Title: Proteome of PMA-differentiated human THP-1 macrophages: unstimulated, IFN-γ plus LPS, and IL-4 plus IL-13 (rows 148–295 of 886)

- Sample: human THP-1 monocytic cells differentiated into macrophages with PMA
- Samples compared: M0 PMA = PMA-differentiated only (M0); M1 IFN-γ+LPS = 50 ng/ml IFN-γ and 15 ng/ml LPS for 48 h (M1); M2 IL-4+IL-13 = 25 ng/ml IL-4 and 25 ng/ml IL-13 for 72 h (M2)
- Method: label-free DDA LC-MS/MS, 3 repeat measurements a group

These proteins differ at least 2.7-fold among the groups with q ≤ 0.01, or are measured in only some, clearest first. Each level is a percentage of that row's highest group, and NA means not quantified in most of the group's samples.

gene_name	accession	protein	M0 PMA	M1 IFN-γ+LPS	M2 IL-4+IL-13
CLEC11A	Q9Y240	C-type lectin domain family 11 member A	100	5	14
GK	P32189	Glycerol kinase	20	100	47
MARCKS	P29966	Myristoylated alanine-rich C-kinase substrate	46	100	25
SLC35B2	Q8TB61	Adenosine 3'-phospho 5'-phosphosulfate transporter 1	100	47	11
VRK1	Q99986	Serine/threonine-protein kinase VRK1	100	19	15
LAMP2	P13473	Lysosome-associated membrane glycoprotein 2	100	54	19
TIMP3	P35625	Metalloproteinase inhibitor 3	16	34	100
GTF2I	P78347	General transcription factor II-I	100	23	22
UBTF	P17480	Nucleolar transcription factor 1	100	9	4
PTMA	P06454	Prothymosin alpha	100	21	36
CTSG	P08311	Cathepsin G	100	87	21
MSMO1	Q15800	Methylsterol monooxygenase 1	66	9	100
LTV1	Q96GA3	Protein LTV1 homolog	100	17	12
SMARCA2	P51531	SWI/SNF-related matrix-associated actin-dependent regulator of chromatin subfamily A member 2	100	15	14
CTSD	P07339	Cathepsin D	86	100	25
DDX47	Q9H0S4	Probable ATP-dependent RNA helicase DDX47	100	7	23
DOCK6	Q96HP0	Dedicator of cytokinesis protein 6	8	100	43
RBBP4	Q09028	Histone-binding protein RBBP4	100	18	20
GCLC	P48506	Glutamate--cysteine ligase catalytic subunit	17	35	100
ETHE1	O95571	Persulfide dioxygenase ETHE1, mitochondrial	14	100	64
TNFAIP8	O95379	Tumor necrosis factor alpha-induced protein 8	16	100	54
RIPK2	O43353	Receptor-interacting serine/threonine-protein kinase 2	8	100	25
UTP14A	Q9BVJ6	U3 small nucleolar RNA-associated protein 14 homolog A	100	6	19
GLA	P06280	Alpha-galactosidase A	100	61	15
SMARCE1	Q969G3	SWI/SNF-related matrix-associated actin-dependent regulator of chromatin subfamily E member 1	100	13	19
GRK2	P25098	Beta-adrenergic receptor kinase 1	100	20	21
ITGAV	P06756	Integrin alpha-V	25	75	100
NFKBIB	Q15653	NF-kappa-B inhibitor beta	3	100	NA
VAV2	P52735	Guanine nucleotide exchange factor VAV2	100	14	3
ASAP1	Q9ULH1	Arf-GAP with SH3 domain, ANK repeat and PH domain-containing protein 1	19	97	100
PCM1	Q15154	Pericentriolar material 1 protein	100	16	26
HTATSF1	O43719	17S U2 SnRNP complex component HTATSF1	100	19	14
MYOF	Q9NZM1	Myoferlin	19	85	100
CHD4	Q14839	Chromodomain-helicase-DNA-binding protein 4	100	24	32
RNASE2	P10153	Non-secretory ribonuclease	100	30	16
SP3	Q02447	Transcription factor Sp3	100	88	11
SAMD9	Q5K651	Sterile alpha motif domain-containing protein 9	22	100	19
CENPV	Q7Z7K6	Centromere protein V	100	28	11
CD9	P21926	CD9 antigen	49	16	100
RRM1	P23921	Ribonucleoside-diphosphate reductase large subunit	100	14	17
ASPH	Q12797	Aspartyl/asparaginyl beta-hydroxylase	19	72	100
RFTN1	Q14699	Raftlin	12	100	98
N4BP1	O75113	NEDD4-binding protein 1	17	100	66
GPNMB	Q14956	Transmembrane glycoprotein NMB	100	10	9
CNDP2	Q96KP4	Cytosolic non-specific dipeptidase	20	100	56
PAPSS2	O95340	Bifunctional 3'-phosphoadenosine 5'-phosphosulfate synthase 2	19	97	100
CBX5	P45973	Chromobox protein homolog 5	100	21	32
PAK1	Q13153	Serine/threonine-protein kinase PAK 1	100	29	9
SLC15A3	Q8IY34	Solute carrier family 15 member 3	NA	100	14
HMGCS1	Q01581	Hydroxymethylglutaryl-CoA synthase, cytoplasmic	100	16	19
TSC22D1	Q15714	TSC22 domain family protein 1	17	73	100
CRABP1	P29762	Cellular retinoic acid-binding protein 1	100	28	22
ACSL1	P33121	Long-chain-fatty-acid--CoA ligase 1	26	100	30
MSH6	P52701	DNA mismatch repair protein Msh6	100	12	5
NDRG1	Q92597	Protein NDRG1	14	46	100
SP100	P23497	Nuclear autoantigen Sp-100	38	100	13
CASP1	P29466	Caspase-1	30	100	19
PRKCD	Q05655	Protein kinase C delta type	100	72	18
LAPTM5	Q13571	Lysosomal-associated transmembrane protein 5	100	28	14
TRIM22	Q8IYM9	E3 ubiquitin-protein ligase TRIM22	37	100	6
DNMT1	P26358	DNA (cytosine-5)-methyltransferase 1	100	18	22
ADGRE2	Q9UHX3	Adhesion G protein-coupled receptor E2	100	24	9
CSF1	P09603	Macrophage colony-stimulating factor 1	9	100	84
SESN2	P58004	Sestrin-2	5	100	43
RRAD	P55042	GTP-binding protein RAD	NA	100	10
DHRS9	Q9BPW9	Dehydrogenase/reductase SDR family member 9	100	11	28
FABP4	P15090	Fatty acid-binding protein, adipocyte	21	36	100
ZNF281	Q9Y2X9	Zinc finger protein 281	91	100	18
MNDA	P41218	Myeloid cell nuclear differentiation antigen	100	43	26
SNX9	Q9Y5X1	Sorting nexin-9	26	100	100
TCEAL3	Q969E4	Transcription elongation factor A protein-like 3	100	9	32
CASP7	P55210	Caspase-7	24	100	11
MTA1	Q13330	Metastasis-associated protein MTA1	100	9	25
PARP14	Q460N5	Protein mono-ADP-ribosyltransferase PARP14	26	100	16
HLA-DRA	P01903	HLA class II histocompatibility antigen, DR alpha chain	8	100	14
GOLM1	Q8NBJ4	Golgi membrane protein 1	22	100	15
OAS3	Q9Y6K5	2'-5'-oligoadenylate synthase 3	30	100	27
PLBD2	Q8NHP8	Putative phospholipase B-like 2	100	NA	9
FGD3	Q5JSP0	FYVE, RhoGEF and PH domain-containing protein 3	100	41	6
CD81	P60033	CD81 antigen	26	37	100
RB1	P06400	Retinoblastoma-associated protein	100	11	14
KYNU	Q16719	Kynureninase	28	100	47
KCTD12	Q96CX2	BTB/POZ domain-containing protein KCTD12	23	100	36
ERGIC1	Q969X5	Endoplasmic reticulum-Golgi intermediate compartment protein 1	9	100	82
RNASET2	O00584	Ribonuclease T2	100	37	30
TTC1	Q99614	Tetratricopeptide repeat protein 1	100	22	33
RING1	Q06587	E3 ubiquitin-protein ligase RING1	100	15	15
IQGAP2	Q13576	Ras GTPase-activating-like protein IQGAP2	20	100	48
AMPD2	Q01433	AMP deaminase 2	12	18	100
VAC14	Q08AM6	Protein VAC14 homolog	25	52	100
CST3	P01034	Cystatin-C	82	12	100
DHX58	Q96C10	ATP-dependent RNA helicase DHX58	8	100	9
IRF2BP2	Q7Z5L9	Interferon regulatory factor 2-binding protein 2	100	31	14
PTGS1	P23219	Prostaglandin G/H synthase 1	24	42	100
HK1	P19367	Hexokinase-1	26	100	80
PLEKHO1	Q53GL0	Pleckstrin homology domain-containing family O member 1	58	100	7
CDC123	O75794	Translation initiation factor eIF2 assembly protein	47	100	16
DDX5	P17844	Probable ATP-dependent RNA helicase DDX5	100	37	30
FEN1	P39748	Flap endonuclease 1	100	28	23
DOCK5	Q9H7D0	Dedicator of cytokinesis protein 5	22	82	100
TGFB1	P01137	Transforming growth factor beta-1 proprotein	27	100	52
RAB31	Q13636	Ras-related protein Rab-31	29	77	100
ZC3H13	Q5T200	Zinc finger CCCH domain-containing protein 13	100	16	15
CD36	P16671	Platelet glycoprotein 4	51	18	100
EIF1	P41567	Eukaryotic translation initiation factor 1	100	42	21
F11R	Q9Y624	Junctional adhesion molecule A	18	50	100
NAB2	Q15742	NGFI-A-binding protein 2	100	21	10
H1-3	P16402	Histone H1.3	100	36	32
ARRB2	P32121	Beta-arrestin-2	20	100	59
GNAS	Q5JWF2	Guanine nucleotide-binding protein G(s) subunit alpha isoforms XLas	100	67	13
B2M	P61769	Beta-2-microglobulin	26	100	34
COQ9	O75208	Ubiquinone biosynthesis protein COQ9, mitochondrial	97	14	100
SRC	P12931	Proto-oncogene tyrosine-protein kinase Src	19	100	36
APOE	P02649	Apolipoprotein E	18	38	100
ATP2B1	P20020	Plasma membrane calcium-transporting ATPase 1	28	100	93
DDX50	Q9BQ39	ATP-dependent RNA helicase DDX50	100	17	5
MAP2K3	P46734	Dual specificity mitogen-activated protein kinase kinase 3	23	92	100
SIL1	Q9H173	Nucleotide exchange factor SIL1	44	17	100
GM2A	P17900	Ganglioside GM2 activator	24	24	100
ABCD1	P33897	ATP-binding cassette sub-family D member 1	22	100	86
GSTO1	P78417	Glutathione S-transferase omega-1	33	84	100
MAP1S	Q66K74	Microtubule-associated protein 1S	28	99	100
CDK1	P06493	Cyclin-dependent kinase 1	100	13	11
FCER1G	P30273	High affinity immunoglobulin epsilon receptor subunit gamma	100	69	31
PYCR2	Q96C36	Pyrroline-5-carboxylate reductase 2	100	15	89
DTX3L	Q8TDB6	E3 ubiquitin-protein ligase DTX3L	43	100	23
CD55	P08174	Complement decay-accelerating factor	11	81	100
PCK2	Q16822	Phosphoenolpyruvate carboxykinase [GTP], mitochondrial	28	86	100
TOP2B	Q02880	DNA topoisomerase 2-beta	100	28	33
ECHS1	P30084	Enoyl-CoA hydratase, mitochondrial	32	100	43
SLC27A4	Q6P1M0	Long-chain fatty acid transport protein 4	13	40	100
ANXA1	P04083	Annexin A1	32	58	100
UBAP2	Q5T6F2	Ubiquitin-associated protein 2	100	13	12
TTC39B	Q5VTQ0	Tetratricopeptide repeat protein 39B	7	84	100
MAP1B	P46821	Microtubule-associated protein 1B	6	80	100
RMDN3	Q96TC7	Regulator of microtubule dynamics protein 3	20	62	100
SLC25A22	Q9H936	Mitochondrial glutamate carrier 1	24	83	100
PAPOLA	P51003	Poly(A) polymerase alpha	100	16	21
LPXN	O60711	Leupaxin	30	100	75
PARP1	P09874	Poly [ADP-ribose] polymerase 1	100	33	68
AHCTF1	Q8WYP5	Protein ELYS	100	17	17
HMGB2	P26583	High mobility group protein B2	100	39	34
LRCH1	Q9Y2L9	Leucine-rich repeat and calponin homology domain-containing protein 1	22	73	100
RNASEH2A	O75792	Ribonuclease H2 subunit A	26	100	35
IRF5	Q13568	Interferon regulatory factor 5	42	100	27
AHCYL1	O43865	S-adenosylhomocysteine hydrolase-like protein 1	26	35	100
ALCAM	Q13740	CD166 antigen	29	78	100
CDK6	Q00534	Cyclin-dependent kinase 6	100	31	28